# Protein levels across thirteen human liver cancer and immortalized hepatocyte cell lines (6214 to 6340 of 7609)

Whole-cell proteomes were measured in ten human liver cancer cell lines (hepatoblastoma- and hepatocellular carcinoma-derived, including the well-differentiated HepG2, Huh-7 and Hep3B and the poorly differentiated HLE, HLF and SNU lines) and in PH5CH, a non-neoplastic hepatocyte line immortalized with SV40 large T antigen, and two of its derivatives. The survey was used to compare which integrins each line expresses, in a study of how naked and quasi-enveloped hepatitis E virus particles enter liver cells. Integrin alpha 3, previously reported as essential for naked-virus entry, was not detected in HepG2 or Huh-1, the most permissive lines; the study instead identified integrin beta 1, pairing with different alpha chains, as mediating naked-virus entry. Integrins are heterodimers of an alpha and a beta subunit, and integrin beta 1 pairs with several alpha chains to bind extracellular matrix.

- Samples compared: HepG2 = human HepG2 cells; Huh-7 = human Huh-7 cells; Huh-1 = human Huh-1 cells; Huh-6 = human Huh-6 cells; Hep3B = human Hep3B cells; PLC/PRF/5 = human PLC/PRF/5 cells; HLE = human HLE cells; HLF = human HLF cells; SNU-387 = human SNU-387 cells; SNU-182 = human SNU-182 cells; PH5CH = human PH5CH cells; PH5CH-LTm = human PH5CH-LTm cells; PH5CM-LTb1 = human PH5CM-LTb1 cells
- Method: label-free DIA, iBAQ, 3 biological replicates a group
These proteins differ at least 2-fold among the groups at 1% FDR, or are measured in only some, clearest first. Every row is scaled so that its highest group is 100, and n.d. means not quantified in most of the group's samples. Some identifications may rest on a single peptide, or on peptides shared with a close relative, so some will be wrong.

symbol	protein name	HepG2	Huh-7	Huh-1	Huh-6	Hep3B	PLC/PRF/5	HLE	HLF	SNU-387	SNU-182	PH5CH	PH5CH-LTm	PH5CM-LTb1
ADAM10	Disintegrin and metalloproteinase domain-containing protein 10	71	59	56	61	79	100	41	51	85	58	80	64	87
PTPRD	Receptor-type tyrosine-protein phosphatase delta	84	79	55	44	100	86	63	37	22	97	63	29	34
DHX8	ATP-dependent RNA helicase DHX8	68	70	52	55	100	73	69	73	45	60	81	71	89
SEC16B	Protein transport protein Sec16B	31	46	92	38	56	20	42	30	100	78	64	28	41
SPATA31H1	Spermatogenesis-associated protein 31H1	n.d.	26	26	100	37	10	38	10	n.d.	54	26	n.d.	n.d.
TBP	TATA-box-binding protein	100	48	71	63	45	70	12	38	28	82	38	25	27
G3BP1	Ras GTPase-activating protein-binding protein 1	68	64	82	98	60	44	100	96	48	74	74	93	87
BUD13	BUD13 homolog	87	53	100	99	62	67	84	87	41	44	54	29	43
JTB	Protein JTB	50	45	100	59	70	100	21	15	39	32	28	32	34
EED	Polycomb protein EED	59	60	83	94	72	71	100	92	29	38	56	71	64
CNOT7	CCR4-NOT transcription complex subunit 7	87	100	84	38	83	90	78	89	32	42	76	53	52
TMEM201	Transmembrane protein 201	64	32	61	72	48	34	64	62	92	38	74	95	100
TAB1	TGF-beta-activated kinase 1 and MAP3K7-binding protein 1	53	93	45	100	77	51	70	87	68	45	52	62	55
CDK16	Cyclin-dependent kinase 16	39	68	40	27	42	65	58	54	100	50	57	33	14
SCYL2	SCY1-like protein 2	37	100	44	50	54	74	38	45	46	53	37	42	47
RBM42	RNA-binding protein 42	56	67	100	42	74	64	68	61	36	61	51	38	42
THAP11	THAP domain-containing protein 11	100	57	85	45	50	67	67	96	38	28	69	70	72
EIF3M	Eukaryotic translation initiation factor 3 subunit M	79	53	98	88	58	67	87	100	47	65	55	45	48
PPWD1	Peptidylprolyl isomerase domain and WD repeat-containing protein 1	77	59	86	58	67	52	100	85	58	50	43	43	53
CCNE2	G1/S-specific cyclin-E2	n.d.	n.d.	n.d.	n.d.	n.d.	n.d.	17	15	n.d.	n.d.	49	100	88
RIPOR2	Rho family-interacting cell polarization regulator 2	7	n.d.	8	100	n.d.	8	21	n.d.	17	22	8	n.d.	n.d.
ITCH	E3 ubiquitin-protein ligase Itchy homolog	71	82	100	76	39	70	77	98	47	48	73	35	42
PIK3CD	Phosphatidylinositol 4,5-bisphosphate 3-kinase catalytic subunit delta isoform	19	n.d.	n.d.	n.d.	n.d.	57	22	57	n.d.	100	30	n.d.	n.d.
ERCC3	General transcription and DNA repair factor IIH helicase/translocase subunit XPB	83	50	55	69	100	73	62	68	31	68	74	49	57
SRSF9	Serine/arginine-rich splicing factor 9	55	93	97	74	100	70	64	69	47	71	74	67	56
DNAJC13	DnaJ homolog subfamily C member 13	45	100	79	69	54	72	66	79	90	60	94	80	60
SAP30	Histone deacetylase complex subunit SAP30	73	73	100	62	30	92	62	83	19	n.d.	52	n.d.	n.d.
POLE	DNA polymerase epsilon catalytic subunit A	51	59	32	33	61	65	96	100	41	27	83	90	78
GTF3C4	General transcription factor 3C polypeptide 4	51	54	48	57	47	37	42	40	24	40	60	100	88
STK32C	Serine/threonine-protein kinase 32C	38	n.d.	100	43	n.d.	54	45	30	22	34	47	73	85
EIF2B1	Translation initiation factor eIF2B subunit alpha	77	59	45	74	84	100	61	74	57	71	55	40	41
VPS41	Vacuolar protein sorting-associated protein 41 homolog	17	31	38	44	61	53	38	49	19	100	52	41	43
CFAP410	Cilia- and flagella-associated protein 410	100	81	88	96	64	73	90	92	83	76	75	25	25
BTF3	Transcription factor BTF3	55	60	76	78	63	68	86	100	43	67	73	36	40
DOCK1	Dedicator of cytokinesis protein 1	95	34	41	43	35	64	53	77	43	91	100	76	59
RBFOX2	RNA binding protein fox-1 homolog 2	52	47	30	55	29	39	77	100	56	70	64	71	72
PRRC2C	Protein PRRC2C	34	39	100	46	47	40	33	41	23	34	44	60	55
CHMP4B	Charged multivesicular body protein 4b	42	53	48	55	44	63	64	64	98	60	69	100	81
NSUN7	Putative methyltransferase NSUN7	24	18	25	31	24	19	33	24	27	55	24	100	57
CDK5RAP2	CDK5 regulatory subunit-associated protein 2	46	43	48	62	100	69	40	54	40	16	71	76	57
KANSL1	KAT8 regulatory NSL complex subunit 1	77	56	79	64	100	33	41	58	53	23	72	79	57
FXN	Frataxin, mitochondrial	60	37	30	42	62	18	49	16	100	37	60	66	66
MTPAP	Poly(A) RNA polymerase, mitochondrial	83	41	55	55	60	97	53	63	51	39	95	78	100
PSMD1	26S proteasome non-ATPase regulatory subunit 1	83	69	75	100	74	93	74	93	55	80	56	48	49
NUDCD1	NudC domain-containing protein 1	100	11	60	18	16	18	18	23	6	25	56	26	26
FEZF2	Fez family zinc finger protein 2	97	100	n.d.	n.d.	63	n.d.	17	15	37	39	25	n.d.	n.d.
KTI12	Protein KTI12 homolog	52	48	78	74	51	48	57	62	23	47	62	91	100
MTDH	Protein LYRIC	63	67	99	40	43	70	51	40	52	96	77	78	100
CDC16	Cell division cycle protein 16 homolog	35	46	72	72	65	100	39	47	75	69	39	19	19
TMEM94	Transmembrane protein 94	26	n.d.	n.d.	n.d.	7	23	n.d.	100	n.d.	54	9	n.d.	n.d.
MCM3AP	Germinal-center associated nuclear protein	79	42	46	71	100	62	47	47	63	62	79	68	73
CEP97	Centrosomal protein of 97 kDa	35	45	34	23	26	68	66	56	44	65	100	92	95
KIF15	Kinesin-like protein KIF15	27	85	69	94	31	65	60	100	11	56	77	49	52
PCID2	PCI domain-containing protein 2	52	35	35	70	100	99	24	49	77	56	45	55	54
MRPL15	Large ribosomal subunit protein uL15m	100	53	86	71	53	63	83	61	41	59	62	66	66
DDX17	Probable ATP-dependent RNA helicase DDX17	78	70	70	71	100	67	63	58	49	65	64	72	69
PPIA	Peptidyl-prolyl cis-trans isomerase A	40	48	79	62	100	75	58	57	62	54	59	49	44
NDRG3	Protein NDRG3	42	42	71	53	44	55	100	86	56	40	56	66	47
TTC39A	Tetratricopeptide repeat protein 39A	n.d.	n.d.	n.d.	100	9	n.d.	n.d.	n.d.	n.d.	n.d.	n.d.	n.d.	n.d.
DDHD2	Triacylglycerol hydrolase DDHD2	95	82	73	54	60	76	87	91	74	100	93	18	50
AQR	RNA helicase aquarius	71	49	100	56	66	45	41	53	50	55	61	74	78
TBL3	Transducin beta-like protein 3	83	38	61	42	52	69	100	95	57	60	53	64	82
SEPHS1	Selenide, water dikinase 1	70	61	75	69	61	100	43	57	79	43	51	42	44
EP400	E1A-binding protein p400	69	84	100	79	77	43	48	62	55	38	88	83	72
RRP9	U3 small nucleolar RNA-interacting protein 2	74	37	66	66	42	28	100	46	38	44	34	43	53
TDP2	Tyrosyl-DNA phosphodiesterase 2	60	46	100	51	62	95	62	43	34	30	54	69	84
CCDC167	Coiled-coil domain-containing protein 167	44	100	46	40	74	66	66	36	34	32	54	n.d.	n.d.
ARID2	AT-rich interactive domain-containing protein 2	52	73	58	82	57	53	100	75	35	69	75	73	77
ATP6V1E1	V-type proton ATPase subunit E 1	61	100	31	56	59	68	72	47	69	44	65	65	72
VPS53	Vacuolar protein sorting-associated protein 53 homolog	67	62	100	51	91	98	48	56	88	56	67	44	40
RBM3	RNA-binding protein 3	52	100	94	54	18	69	66	80	36	67	63	44	38
ZKSCAN8	Zinc finger protein with KRAB and SCAN domains 8	100	43	30	14	81	29	51	20	56	64	63	51	56
GMEB1	Glucocorticoid modulatory element-binding protein 1	15	100	99	70	25	13	56	49	95	6	71	56	84
MED16	Mediator of RNA polymerase II transcription subunit 16	42	58	61	53	66	43	48	52	53	47	65	94	100
KRR1	KRR1 small subunit processome component homolog	91	60	100	84	79	82	80	76	44	61	59	74	94
GNB1	Guanine nucleotide-binding protein G(I)/G(S)/G(T) subunit beta-1	36	32	32	42	61	30	53	46	100	37	38	51	43
TRAPPC4	Trafficking protein particle complex subunit 4	100	40	76	52	59	82	64	79	65	63	46	34	44
PRPF39	Pre-mRNA-processing factor 39	54	61	64	58	66	41	34	23	100	87	63	35	31
PPIE	Peptidyl-prolyl cis-trans isomerase E	43	48	100	63	65	40	89	78	87	69	69	84	77
SGO2	Shugoshin 2	25	67	31	99	88	51	94	100	88	19	78	54	58
FLT1	Vascular endothelial growth factor receptor 1	18	14	38	18	28	63	64	51	84	28	45	100	68
RNF167	E3 ubiquitin-protein ligase RNF167	n.d.	n.d.	22	33	n.d.	n.d.	37	49	n.d.	13	59	95	100
SEC11A	Signal peptidase complex catalytic subunit SEC11A	68	61	51	72	54	100	51	58	66	33	38	41	48
MED17	Mediator of RNA polymerase II transcription subunit 17	68	57	45	99	52	58	71	60	47	64	80	94	100
NHP2	H/ACA ribonucleoprotein complex subunit 2	98	58	100	73	81	59	88	65	68	38	66	98	93
IARS2	Isoleucine--tRNA ligase, mitochondrial	97	66	76	62	74	100	40	63	67	84	48	43	44
SPTLC1	Serine palmitoyltransferase 1	62	43	76	74	68	54	89	69	100	74	60	58	62
RANBP17	Ran-binding protein 17	17	13	n.d.	13	12	30	26	10	16	100	n.d.	n.d.	n.d.
RAP1A	Ras-related protein Rap-1A	39	49	61	61	38	40	50	48	100	55	34	38	43
ENOPH1	Enolase-phosphatase E1	100	61	46	65	64	75	53	96	29	51	40	30	36
UPRT	Uracil phosphoribosyltransferase homolog	21	n.d.	68	43	n.d.	100	87	89	33	100	37	20	27
CHCHD3	MICOS complex subunit MIC19	53	49	68	60	58	85	47	38	100	63	63	96	86
OGFR	Opioid growth factor receptor	77	47	63	64	36	38	49	50	100	75	51	63	52
CYB561D2	Transmembrane reductase CYB561D2	32	31	55	33	41	100	40	42	80	49	45	52	45
DNAJA2	DnaJ homolog subfamily A member 2	74	44	100	52	29	63	78	65	33	53	43	55	58
ACIN1	Apoptotic chromatin condensation inducer in the nucleus	83	91	100	59	92	59	54	54	55	49	67	74	76
SELENOT	Thioredoxin reductase-like selenoprotein T	38	51	15	69	52	42	24	12	100	72	69	52	54
GATC	Glutamyl-tRNA(Gln) amidotransferase subunit C, mitochondrial	21	46	26	17	66	25	100	13	60	18	47	83	84
DPF2	Zinc finger protein ubi-d4	65	58	38	71	57	47	100	83	50	58	41	46	42
BCL9L	B-cell CLL/lymphoma 9-like protein	35	43	50	65	46	69	81	100	74	68	55	44	58
ERICH5	Glutamate-rich protein 5	n.d.	n.d.	7	n.d.	100	n.d.	n.d.	n.d.	n.d.	7	n.d.	10	29
SDHD	Succinate dehydrogenase [ubiquinone] cytochrome b small subunit, mitochondrial	93	34	100	38	28	94	51	54	51	64	50	33	57
CWC22	Pre-mRNA-splicing factor CWC22 homolog	100	67	73	88	64	77	55	75	28	74	42	39	31
NRGN	Neurogranin	n.d.	n.d.	n.d.	30	12	n.d.	12	18	n.d.	16	100	66	55
COMMD3	COMM domain-containing protein 3	34	100	55	41	56	49	93	79	86	56	59	51	48
GUF1	Translation factor GUF1, mitochondrial	100	16	33	37	72	47	26	16	15	32	42	13	17
TMEM47	Transmembrane protein 47	n.d.	n.d.	25	n.d.	n.d.	n.d.	14	n.d.	100	13	n.d.	n.d.	n.d.
HBS1L	HBS1-like protein	57	100	80	41	93	66	68	80	77	52	69	64	52
BCAT1	Branched-chain-amino-acid aminotransferase, cytosolic	44	50	14	23	43	47	88	79	72	100	n.d.	18	16
CPNE7	Copine-7	n.d.	n.d.	n.d.	n.d.	56	n.d.	n.d.	31	n.d.	n.d.	50	100	27
CDK19	Cyclin-dependent kinase 19	25	45	n.d.	n.d.	37	41	38	38	100	37	53	44	n.d.
SMOC1	SPARC-related modular calcium-binding protein 1	100	28	n.d.	n.d.	81	n.d.	n.d.	n.d.	29	14	n.d.	n.d.	8
MTIF2	Translation initiation factor IF-2, mitochondrial	65	56	99	85	20	100	22	18	27	77	26	28	38
WASL	Actin nucleation-promoting factor WASL	36	87	67	46	78	100	53	36	59	57	66	41	26
MRPS25	Small ribosomal subunit protein mS25	100	48	90	76	52	60	61	55	39	51	81	82	91
TOP1	DNA topoisomerase 1	94	94	100	80	91	52	59	63	47	72	69	65	65
HNRNPH2	Heterogeneous nuclear ribonucleoprotein H2	90	43	64	56	77	60	85	80	100	97	84	53	63
ACP6	Lysophosphatidic acid phosphatase type 6	100	18	44	65	28	32	20	11	n.d.	73	n.d.	21	n.d.
SRSF5	Serine/arginine-rich splicing factor 5	81	100	78	77	80	58	57	66	44	65	95	86	94
SLC39A6	Zinc transporter ZIP6	56	29	24	25	34	44	76	100	90	62	73	66	75
LY6K	Lymphocyte antigen 6K	n.d.	n.d.	n.d.	n.d.	n.d.	n.d.	40	81	n.d.	n.d.	8	100	98
FOXC1	Forkhead box protein C1	n.d.	n.d.	n.d.	n.d.	n.d.	12	n.d.	n.d.	n.d.	100	n.d.	n.d.	n.d.
CMC1	COX assembly mitochondrial protein homolog	100	51	49	70	45	49	70	34	88	57	30	35	26
TOX4	TOX high mobility group box family member 4	49	63	100	34	53	48	75	88	42	53	72	89	95
SMARCD2	SWI/SNF-related matrix-associated actin-dependent regulator of chromatin subfamily D member 2	100	57	100	54	82	59	64	75	65	48	59	69	60
NOS1AP	Carboxyl-terminal PDZ ligand of neuronal nitric oxide synthase protein	23	n.d.	n.d.	22	13	17	n.d.	n.d.	100	n.d.	n.d.	n.d.	n.d.
ABCA13	ATP-binding cassette sub-family A member 13	25	39	39	35	28	39	25	36	100	48	47	62	41